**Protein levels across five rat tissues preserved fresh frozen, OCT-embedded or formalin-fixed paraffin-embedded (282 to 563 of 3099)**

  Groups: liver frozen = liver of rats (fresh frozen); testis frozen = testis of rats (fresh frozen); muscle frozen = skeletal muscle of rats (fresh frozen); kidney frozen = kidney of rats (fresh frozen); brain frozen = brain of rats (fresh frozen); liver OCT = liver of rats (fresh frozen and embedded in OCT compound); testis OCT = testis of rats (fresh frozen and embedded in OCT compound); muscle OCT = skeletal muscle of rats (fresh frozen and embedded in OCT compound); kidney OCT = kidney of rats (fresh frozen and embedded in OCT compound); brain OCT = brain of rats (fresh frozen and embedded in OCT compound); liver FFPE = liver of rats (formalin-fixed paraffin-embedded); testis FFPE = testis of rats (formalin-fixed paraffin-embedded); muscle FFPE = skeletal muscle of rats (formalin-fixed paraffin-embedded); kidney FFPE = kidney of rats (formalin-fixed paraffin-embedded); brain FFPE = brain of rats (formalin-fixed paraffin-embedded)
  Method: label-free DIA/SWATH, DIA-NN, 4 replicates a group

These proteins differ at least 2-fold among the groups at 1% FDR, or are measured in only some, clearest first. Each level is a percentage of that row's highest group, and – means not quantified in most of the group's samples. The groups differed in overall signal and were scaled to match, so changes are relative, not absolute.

gene,liver frozen,testis frozen,muscle frozen,kidney frozen,brain frozen,liver OCT,testis OCT,muscle OCT,kidney OCT,brain OCT,liver FFPE,testis FFPE,muscle FFPE,kidney FFPE,brain FFPE
Psip1,–,100,–,5,17,6,85,–,4,18,–,62,–,2,21
Actb/Actg1,37,37,9,73,82,34,38,8,63,100,38,43,9,77,86
Mybpc1,–,2,100,2,–,–,2,21,–,–,3,3,56,<1,–
Pter,1,1,–,100,<1,2,<1,–,97,1,4,–,–,71,1
Pfn2,–,9,29,3,100,–,7,11,3,96,–,8,22,3,64
Tmem109,7,4,63,10,10,8,5,100,12,10,6,–,75,6,9
Serpina3k,69,78,52,26,15,44,100,57,45,17,30,36,27,22,4
Cirbp,3,93,–,5,7,–,53,–,2,6,2,100,–,6,14
Hspa5,100,64,12,20,14,71,57,8,18,12,53,54,8,15,14
Got2,59,4,100,59,88,90,4,75,42,73,66,6,52,42,72
Ap2m1,10,9,5,19,68,12,10,5,18,100,7,5,–,8,26
Myl4,–,<1,3,–,–,–,–,14,–,–,–,–,100,–,–
Gnb1,1,5,5,5,79,2,5,2,6,100,3,6,2,8,82
Acox1,100,8,–,52,7,77,5,22,45,5,64,7,–,38,7
Acly,79,15,–,7,34,100,12,–,7,23,85,10,–,7,23
Atp6v1b2,3,5,2,48,79,3,6,4,31,88,4,9,6,40,100
Pgam1,26,32,8,38,100,30,29,11,41,94,28,22,9,29,73
Uqcrh,12,11,100,40,45,16,11,44,22,34,8,14,36,33,32
Mccc2,31,11,26,82,9,42,12,16,73,9,65,18,30,100,18
Trim28,7,100,2,10,9,8,96,–,9,10,6,65,–,6,12
Pcmt1,11,62,100,11,78,9,55,89,10,86,9,54,68,11,66
Psmb5,5,70,22,33,43,15,64,39,34,47,26,100,84,47,58
Anxa1,11,16,37,100,8,12,16,48,98,6,13,9,33,71,21
Clta,16,11,4,41,80,16,12,–,31,100,14,14,–,29,55
Lap3,100,17,9,36,33,82,15,12,33,17,63,14,13,25,20
Hsph1,37,9,19,28,100,30,10,19,25,97,32,11,–,29,77
Hnrnpa2b1,33,79,14,40,29,29,71,8,38,33,46,100,13,42,54
Bag6,5,43,5,8,12,7,44,10,6,13,14,100,10,11,20
Atp5pd,26,10,100,48,33,27,9,45,35,30,11,6,12,23,19
Hyou1,61,92,8,19,26,58,94,9,19,22,50,100,21,18,25
Mpi,–,87,68,21,27,5,66,69,23,29,7,71,100,21,24
Hspd1,53,13,29,100,41,68,12,15,61,32,34,7,7,31,19
Ndufa10,18,10,100,43,46,19,9,58,38,36,18,11,38,33,39
Fuca1,8,78,–,28,6,6,79,–,26,7,7,100,–,22,11
Gdi1,11,8,8,8,100,11,7,7,9,94,10,7,6,7,69
Pea15,2,40,–,9,100,–,35,–,6,90,–,20,–,2,34
Septin11,10,8,–,12,71,9,7,–,13,100,8,4,–,11,53
Acot1,–,16,–,50,4,–,9,–,39,–,6,56,–,100,8
Eci2,100,20,55,55,16,88,18,28,61,11,57,11,9,36,12
Hspa1l,2,100,32,6,5,2,100,18,8,5,3,99,26,7,13
Acsm3,2,–,88,14,–,7,–,100,18,–,4,–,–,13,–
Ehd2,–,21,100,13,8,4,20,86,16,5,–,20,59,17,6
Ppt1,10,97,–,8,36,5,100,–,9,30,6,100,–,11,39
Gys1,–,–,77,3,7,4,–,100,3,5,–,4,93,–,8
Atp2a3,–,–,34,–,2,–,<1,100,<1,2,–,–,23,–,2
Dab2,4,6,–,100,–,2,5,–,83,–,–,–,–,26,–
Thnsl2,17,12,–,100,5,15,13,17,91,5,14,12,–,60,–
Iah1,44,19,6,100,11,32,21,–,88,9,24,13,–,43,7
Isoc2,5,2,11,5,1,6,3,100,6,5,7,3,60,6,–
Picalm,43,43,6,85,56,52,41,–,100,60,55,42,9,76,45
Gpd2,8,58,39,5,26,7,55,57,7,33,10,100,76,14,34
Tinagl1,5,4,9,18,4,4,5,8,27,5,11,12,16,100,21
Myh10,6,3,3,5,11,9,3,100,6,12,13,4,3,7,9
Ak2,100,20,15,96,5,73,16,10,57,3,50,16,6,38,4
Aco2,6,6,100,51,47,7,6,64,35,37,4,4,20,19,21
Septin5,1,1,–,4,92,2,2,–,4,100,2,1,–,4,53
Nsdhl,100,3,–,2,6,74,4,7,2,4,46,–,–,–,11
Plec,5,6,100,5,15,7,7,61,6,20,7,10,83,10,23
Atp6v1e1,4,6,3,78,97,4,6,5,50,100,7,9,8,49,94
Ak4,10,–,–,100,5,35,–,–,77,7,18,–,–,35,6
Eci1,83,17,75,87,8,100,17,43,76,7,71,14,27,61,10
Cox4i1,26,24,100,75,62,27,22,67,53,49,11,10,21,20,19
Ndufv3,17,9,100,33,44,12,7,52,26,34,9,7,28,17,26
Got1,7,2,100,9,47,9,2,59,7,34,23,3,58,10,45
Arfip1,4,4,–,11,6,3,5,100,8,4,6,5,–,13,6
Atp6v0a1,2,2,–,3,83,1,2,–,2,100,3,4,–,3,95
Gcsh,100,8,24,78,19,92,10,13,64,14,56,–,–,26,19
Gstt2,39,15,2,49,9,100,16,7,59,9,45,8,–,27,5
Soat2,2,–,–,11,16,3,–,100,7,10,3,–,–,–,–
Septin7,6,10,8,8,100,5,8,–,8,96,4,6,–,7,32
Erp29,100,97,11,58,54,80,96,8,59,50,34,43,–,21,27
Mpc2,31,17,46,100,46,49,28,83,91,42,8,7,31,26,11
Cst3,–,17,12,40,60,–,12,–,28,48,3,23,–,27,100
Pdlim1,24,11,100,9,5,22,9,18,10,3,20,9,46,8,–
Dhfr,59,11,–,40,–,100,12,–,51,–,58,7,–,13,–
Bin1,1,–,81,2,44,1,–,100,1,44,2,–,55,1,30
Otc,59,–,–,–,–,100,–,–,–,–,66,<1,–,–,–
Ddah1,7,12,4,100,32,36,12,5,86,19,28,10,–,53,17
Mapk15,4,10,10,14,81,11,17,13,13,100,11,18,12,9,57
Palm,–,2,3,25,68,–,4,–,22,100,–,–,–,13,48
Glyctk,49,9,–,45,–,82,9,–,46,–,100,14,–,53,–
Pepd,11,11,10,100,17,12,15,20,73,17,17,11,16,41,15
Alad,65,11,7,30,5,51,11,7,23,5,100,21,12,41,10
Vim,9,94,26,17,8,7,100,22,16,10,3,22,9,6,9
Srsf2,18,49,10,30,20,21,68,10,27,21,32,100,11,47,42
Maoa,82,14,19,21,59,100,17,35,20,64,71,11,18,13,42
Rab3a,–,<1,–,<1,74,–,<1,–,<1,100,–,–,–,<1,42
Anxa2,12,71,100,60,8,16,68,71,75,8,18,60,59,93,22
Vdac3,16,69,100,18,61,19,54,64,18,58,9,30,35,12,32
Otub1,15,43,19,21,97,19,45,22,23,100,11,34,17,13,51
Serpina3l,72,82,55,28,16,44,100,55,48,17,20,32,19,24,4
Oat,59,8,6,74,20,18,8,8,100,20,25,7,–,99,12
Pon3,79,2,–,2,–,100,3,–,–,–,59,2,–,–,–
Vars1,24,68,35,11,24,25,68,30,12,24,36,100,49,24,38
Fahd1,23,5,19,86,11,70,4,–,100,10,45,3,–,50,6
Ybx3,2,72,48,–,–,–,50,23,–,–,1,100,45,–,–
Hmox2,15,93,19,18,41,17,100,–,19,32,11,79,–,17,28
Hspb8,17,2,100,–,–,20,–,64,–,–,22,–,81,–,9
Mapk1,7,17,12,13,67,6,18,16,14,100,9,16,21,12,62
Myl3,<1,–,100,–,–,–,–,16,–,<1,–,–,24,–,<1
Ephx2,33,7,18,100,11,23,7,13,52,8,25,9,14,41,18
Vamp3/Vamp2,2,8,10,4,66,2,5,–,4,100,–,–,–,–,8
Bdh2,5,1,–,100,2,7,–,–,59,–,12,–,–,64,3
Synpo2,–,2,100,–,<1,–,2,50,–,–,–,–,41,–,–
Myl9,9,100,27,33,3,13,67,–,24,5,13,88,21,43,25
Anxa3,100,11,62,46,82,63,21,39,44,92,76,25,60,68,71
Fkbp1a,27,51,85,10,68,22,43,57,13,100,10,29,29,8,38
Myh6/Myh7,<1,1,100,4,8,3,2,13,4,7,2,–,20,–,4
Cox6a1,75,43,58,88,64,67,54,–,100,41,4,–,–,5,–
Reep5,10,32,48,20,100,24,50,67,27,92,7,8,30,7,23
Idh3g,5,9,100,47,98,8,11,81,37,89,7,7,47,23,53
Eno3,1,2,43,7,3,3,1,100,4,<1,1,<1,26,2,2
Nid2,6,10,26,57,7,3,10,31,58,8,5,19,44,100,13
Ap2s1,7,5,–,19,69,7,5,–,10,100,6,4,–,8,34
Hadhb,64,50,100,65,18,83,52,72,63,12,28,27,24,36,12
Ptms,82,11,17,49,20,100,11,9,44,29,98,8,–,26,28
Kras/Hras/Nras,15,9,12,26,97,18,11,14,28,100,13,4,–,13,42
Tubb4b,9,42,13,12,95,7,32,8,10,100,8,31,11,9,63
Ap1b1/Ap2b1,14,24,6,21,66,15,26,6,22,100,12,23,5,19,43
Uqcrq,18,15,100,62,59,33,17,95,52,63,8,7,31,29,25
Itpkc,–,–,12,–,–,–,<1,100,–,–,–,–,3,–,–
Xylb,57,9,–,67,9,80,9,–,56,8,100,11,–,52,–
Ywhag,8,8,35,8,92,9,7,37,8,100,9,8,40,8,75
Pspc1,10,100,7,11,27,8,92,–,12,31,13,94,–,21,48
Ptges3,27,97,8,23,31,27,100,8,23,29,13,55,7,14,17
Rtn3,4,7,–,14,90,12,13,8,18,100,–,26,–,54,18
Cav1,–,27,100,11,11,6,30,94,11,12,–,10,26,4,6
Esd,74,16,66,63,30,100,14,59,67,27,50,10,32,37,23
Pdia5,100,41,–,7,–,79,59,–,6,–,33,38,–,–,19
Necap1,8,5,–,6,85,10,7,4,9,100,5,3,–,–,31
Agxt2,8,5,–,100,<1,10,15,49,57,–,9,–,–,59,–
Add1,8,16,–,35,87,4,13,–,33,100,3,11,–,27,69
Gja1,2,6,–,–,91,–,9,–,–,100,–,8,–,–,45
Acot2,76,9,96,100,12,43,4,30,82,8,72,17,44,92,25
Tex14,–,2,–,–,–,–,2,–,–,–,3,3,100,3,4
Ehhadh,100,1,–,60,5,83,–,–,37,2,63,4,–,32,–
Lrpap1,27,24,–,100,12,24,23,8,80,14,12,11,–,36,8
Ctsc,57,5,–,37,–,100,10,8,27,–,87,9,11,20,–
Ces1d,50,100,–,3,–,72,84,14,2,2,27,51,–,2,–
Dctn2,13,55,21,31,100,16,61,28,29,98,13,41,22,22,56
Akr1e2,61,31,2,93,24,100,44,9,84,22,94,36,–,76,15
Sptan1,9,9,7,37,86,8,8,6,29,100,7,8,5,27,68
Reep6,100,66,–,3,11,64,80,–,5,–,22,20,24,1,–
Acad11,100,24,–,28,12,89,25,–,26,–,81,28,–,26,10
Hnrnpa3,44,100,20,38,33,32,72,15,35,37,45,84,12,35,57
P20767,12,33,–,19,5,48,91,100,66,16,20,11,17,16,–
Hrg,100,97,34,74,19,57,95,51,50,18,76,83,48,60,5
Cd36,75,37,100,15,–,6,34,67,21,–,–,19,19,21,–
Pdzk1,8,–,–,100,4,6,–,–,63,–,4,–,–,25,–
Sar1b,82,19,99,23,16,80,20,100,22,22,43,13,57,11,14
Matr3,19,84,16,17,38,18,80,13,18,46,24,100,–,23,63
Rhoa,39,35,32,79,100,43,35,29,80,92,18,14,13,31,37
Nit1,45,18,13,75,12,51,22,11,100,13,70,22,10,82,16
Atp5me,47,15,99,100,72,46,13,59,55,69,8,4,21,19,13
Tmem38a,–,–,67,–,4,–,–,100,–,2,–,–,36,–,–
Rab35,23,29,13,46,83,21,28,15,33,100,11,14,8,16,58
Dhrs4,61,9,13,95,4,100,12,51,87,3,75,8,–,58,5
Gfap,<1,<1,–,–,39,<1,<1,–,9,57,–,–,100,–,18
Hdlbp,100,13,9,21,14,71,13,9,19,13,61,9,11,12,10
Adhfe1,77,–,17,60,12,100,–,–,50,6,83,–,–,30,3
Dynll1/Dynll2,10,73,17,16,85,11,64,23,16,73,9,100,16,11,73
Glo1,16,13,47,16,35,20,16,100,15,31,12,9,45,8,16
Cd59,–,100,39,33,93,–,91,51,42,74,5,61,21,30,64
Tbca,21,100,11,17,12,24,99,9,15,10,22,70,10,15,14
Araf,6,6,100,7,12,5,8,32,4,14,9,4,81,–,10
H1-0,20,13,62,100,52,27,15,45,78,33,29,7,42,41,41
Alb,100,76,66,43,29,27,68,57,36,20,6,18,10,13,2
Tnni2,–,–,82,–,–,–,2,100,<1,–,–,–,25,–,–
Mccc1,37,10,28,99,13,56,10,30,98,12,50,15,30,100,18
Ugt2b15,66,–,–,18,–,100,–,–,9,–,18,–,–,3,–
Apcs,100,7,–,3,–,31,5,–,5,–,53,10,–,7,–
Idh3a,5,14,100,37,100,7,14,67,31,79,6,11,44,21,57
Pfkp,–,28,–,6,97,2,25,–,7,100,–,26,–,10,72
Stxbp2,7,7,87,20,–,6,9,92,18,22,10,9,100,22,–
Epdr1,2,4,36,–,60,–,–,25,–,64,4,–,45,–,100
Actn4,48,12,11,100,17,51,11,10,94,31,35,9,12,71,18
Myh9,85,17,21,100,14,77,16,15,95,15,38,14,14,71,15
Tpp1,39,73,35,63,17,18,62,20,41,9,46,100,33,51,28
Dcxr,48,1,20,61,2,59,1,–,43,3,100,3,9,65,8
Capza2,20,13,80,16,32,14,10,100,16,50,10,7,63,11,24
Sec14l2,89,6,–,–,30,100,4,–,–,48,71,–,–,–,25
Dnajc5,–,4,–,4,100,–,2,–,6,87,–,–,–,–,31
Ddx25,1,3,28,6,1,<1,3,1,5,2,<1,3,100,2,1
Pdia4,100,32,5,8,4,63,26,7,8,4,35,18,–,5,4
Nutf2,19,46,100,16,27,18,34,96,17,27,19,24,64,7,21
Glrx3,19,100,30,18,31,20,88,29,17,19,15,57,19,11,17
Itpr3,5,2,26,10,10,11,–,71,5,19,22,–,100,4,26
Cryab,–,–,100,1,4,–,–,22,8,2,–,–,64,7,3
Ech1,68,24,100,53,17,72,23,44,70,15,85,36,67,90,29
Rps6ka1,2,2,6,4,5,2,2,100,5,6,2,2,14,5,3
Fetub,100,96,63,73,19,54,86,73,52,18,34,38,28,39,7
Myh11,5,100,20,20,7,9,82,17,24,8,12,48,17,21,15
Dnajc3,100,40,5,16,7,77,34,14,15,5,56,39,–,18,8
Aass,39,3,–,100,2,51,3,–,49,27,59,5,–,30,4
Plpp3,16,8,–,23,64,15,10,–,21,100,14,–,–,11,75
Ppme1,11,65,13,23,69,8,67,25,19,100,9,51,–,12,55
Vdac2,18,100,84,48,93,23,95,59,42,88,13,54,46,29,55
Ahsg,93,100,47,47,17,43,65,72,42,19,20,34,27,28,5
Aco1,88,20,30,100,15,79,19,28,98,17,79,20,25,95,17
Lancl1,12,100,37,16,54,8,95,16,16,63,11,90,–,12,45
Igg-2a,39,100,30,25,7,31,75,99,39,16,18,64,26,73,15
Nckap1,7,6,–,15,52,9,14,–,14,100,8,7,–,15,55
Cand1,25,95,7,23,76,31,98,12,25,76,31,100,14,26,65
As3mt,77,6,27,21,5,100,3,–,18,6,92,10,–,14,–
Rpl8,46,23,11,24,15,41,29,11,22,17,100,64,40,46,31
Aifm1,63,16,46,100,15,93,17,31,89,14,58,14,27,72,16
Septin8,2,5,8,8,100,–,4,–,6,95,–,6,–,5,59
Serpina3n,25,56,22,56,10,60,100,70,68,18,43,53,56,52,15
D2hgdh,42,11,37,84,29,92,14,48,92,33,94,23,–,100,53
Ap2b1,11,32,5,14,66,10,25,5,14,100,9,26,–,12,51
Capzb,25,38,96,24,40,19,31,92,22,50,16,26,100,16,34
Cox5b,15,14,100,38,27,13,10,41,23,17,15,13,26,26,22
Trim72,–,–,71,1,1,–,–,100,–,–,–,–,58,–,–
Fmo5,48,–,–,12,69,100,6,–,12,–,71,4,–,13,24
Acox2,70,–,–,2,6,96,–,2,1,3,100,–,–,2,–
Atp2a2,6,6,100,5,14,8,6,11,7,18,7,5,33,6,13
Efhd2,11,12,–,7,71,10,11,–,9,100,10,8,–,6,31
Xpnpep2,6,–,–,48,–,4,–,–,44,–,5,–,–,100,–
Usp7,13,94,25,16,23,13,89,11,16,29,16,100,23,17,30
Mavs,36,19,100,23,10,27,15,41,23,9,22,16,56,34,11
Ssr4,100,13,14,11,9,79,14,–,16,7,81,16,30,20,28
Nptn,1,2,2,4,66,<1,2,3,4,94,3,4,4,7,100
Abca17,14,9,–,–,–,100,11,–,<1,–,67,25,–,–,–
Map2k1,10,6,65,12,82,9,4,37,9,100,–,–,–,–,51
Cltb,21,16,21,23,87,18,13,–,27,100,13,8,–,14,49
Capn2,12,10,70,39,100,23,9,74,49,73,19,16,60,40,69
Mat1a,100,–,–,–,–,87,–,–,3,1,74,–,–,–,–
Marcksl1,4,100,–,1,13,2,47,–,–,9,4,58,–,–,12
Tomm34,7,88,20,8,32,8,100,27,11,31,6,69,22,11,25
Ap2a2,16,9,7,25,61,16,9,7,24,100,18,12,4,29,86
Pccb,40,9,34,83,14,62,8,25,78,15,100,14,44,100,29
Dpp4,17,<1,–,87,1,15,–,–,100,59,15,–,–,88,–
Psmb6,12,45,21,21,25,15,46,23,22,28,36,100,46,45,54
Hibadh,54,24,44,100,24,79,23,30,87,19,42,14,16,42,14
Cpt2,79,100,89,44,13,93,94,61,38,13,69,86,46,43,20
Ppp1r7,14,79,19,18,77,16,88,31,18,100,16,49,12,13,47
Eno1,32,32,47,100,69,44,30,57,86,75,26,17,26,35,36
Dync1h1,18,63,30,35,100,17,62,32,35,99,18,64,41,34,80
Rpn1,100,43,13,29,15,99,47,18,28,16,80,47,18,28,15
Ndufb1,11,9,100,43,40,23,13,50,56,40,9,11,26,27,21
Idh3B,6,12,89,35,100,8,12,68,32,77,7,10,37,22,58
Ola1,25,32,83,23,68,25,34,100,25,59,17,24,47,14,36
Dnm3,–,8,–,5,26,10,9,100,9,18,<1,10,–,–,23
Crym,19,24,4,79,59,34,22,–,100,62,27,19,–,71,49
Nedd8,24,100,35,29,81,19,63,33,18,49,20,56,26,15,37
Aldh1b1,55,11,–,4,5,9,100,–,6,5,13,–,–,5,6
Aldh16a1,50,21,42,50,13,51,14,11,47,–,100,31,69,97,18
Myh8,–,–,100,–,–,–,<1,33,–,–,–,–,8,–,–
Eln,–,12,–,5,66,3,13,–,2,100,–,8,–,–,11
Skp1,32,91,46,29,100,26,79,41,34,72,12,59,–,20,61
Abcg2,8,–,–,74,5,1,–,–,100,–,–,–,–,72,–
Hacl1,66,19,–,22,6,100,28,–,20,9,80,25,–,20,6
Anxa5,13,59,38,66,43,18,67,32,76,63,20,57,37,100,57
Apmap,100,12,–,89,12,59,10,16,74,10,46,10,–,61,16
Atp5mg,48,18,100,92,78,59,20,100,74,66,19,12,76,46,29
Ddx4,19,92,17,10,11,13,73,20,13,14,25,100,20,16,16
Dao,2,–,–,100,–,7,–,–,77,–,4,–,–,43,3
Actr1a,13,60,18,32,100,15,52,24,28,95,15,51,27,28,77
Cyb5r3,99,14,16,26,15,100,15,15,22,16,36,10,–,13,9
Igh-1a,58,64,34,23,10,44,90,100,43,15,22,28,37,31,8
Mpc1,42,11,87,100,44,64,10,43,94,46,30,–,28,36,22
Stmn1,4,62,–,6,96,100,51,–,10,87,–,28,–,12,47
Bag5,8,14,5,5,13,5,12,100,7,11,5,12,–,7,9
Kyat1,32,10,20,94,11,25,9,17,100,9,18,7,21,46,13
Snd1,79,11,10,18,13,65,10,14,16,12,100,13,14,19,17
Tcp1,26,90,15,19,29,26,83,18,18,30,30,100,18,23,36
Pacsin1,–,–,–,3,68,–,–,–,1,100,–,–,–,9,39
Pon2,84,7,–,20,32,100,12,–,19,31,48,–,–,–,22
Tmt1b,44,<1,–,12,–,100,1,–,11,–,37,4,–,4,–
Elavl1,31,78,15,34,29,30,78,10,29,32,49,100,26,33,49
Dpep1,2,27,–,100,–,9,46,11,73,–,15,55,–,68,–
Arpc5,51,28,16,59,47,54,28,10,65,100,35,25,13,44,43
Rap1a/Rap1b,28,40,17,58,100,26,39,16,53,88,19,19,12,27,38
Mt2,5,100,–,93,3,–,63,–,61,–,2,78,–,43,8
Uox,100,–,–,–,–,69,–,–,–,–,25,2,–,–,–
Epm2a,6,5,40,–,6,18,6,100,–,7,13,6,83,–,13
Hnrnpm,26,67,11,21,16,24,66,9,24,17,44,100,15,32,32
Slc27a5,100,4,–,–,38,53,–,–,–,–,39,3,–,–,–
Slc27a2,100,–,–,43,4,77,–,–,43,–,62,–,–,31,–
Ssr1,100,19,15,14,9,55,18,12,13,9,61,19,14,14,10
Fga,100,39,22,26,16,58,43,20,52,11,21,12,7,31,10
Mvp,40,24,31,89,12,41,24,65,75,18,53,25,100,80,14